Title: Metabolites in sorted proximal tubule cells from newborn mouse kidneys with nephron-progenitor Tsc1 deletion, with and without prenatal rapamycin

Proximal tubule cells were sorted by prominin-1 (CD133) staining from the kidneys of newborn mice and profiled by hydrophilic-interaction LC-MS. In the knockout pups, Six2-Cre deletes Tsc1 in nephron progenitors. Loss of the TSC1–TSC2 complex releases its brake on mTORC1, and these kidneys form cysts, mainly from proximal tubule cells. One knockout group came from mothers injected with rapamycin, an mTORC1 inhibitor, during late pregnancy, and the wild-type controls were Tsc1 floxed littermates without Cre.

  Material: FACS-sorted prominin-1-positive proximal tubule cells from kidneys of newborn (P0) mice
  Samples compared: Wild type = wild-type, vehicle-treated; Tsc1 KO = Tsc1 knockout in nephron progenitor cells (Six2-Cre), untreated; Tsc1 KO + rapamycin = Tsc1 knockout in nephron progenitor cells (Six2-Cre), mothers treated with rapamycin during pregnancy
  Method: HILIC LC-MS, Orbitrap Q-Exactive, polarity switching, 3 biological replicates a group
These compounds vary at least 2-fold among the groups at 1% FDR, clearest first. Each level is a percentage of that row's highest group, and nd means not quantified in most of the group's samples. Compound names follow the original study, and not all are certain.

name	Wild type	Tsc1 KO	Tsc1 KO + rapamycin
Glycine	100	22	8
Citrulline	18	100	41
N-Acetylaspartic acid	15	100	20

Citrulline and N-acetylaspartate are highest in knockout cells, while glycine is highest in wild-type cells and lowest with rapamycin. Citrulline is the substrate of argininosuccinate synthetase in arginine synthesis. Because the cells were enzymatically dissociated and sorted before extraction, labile metabolites may partly reflect handling rather than the cells' native state.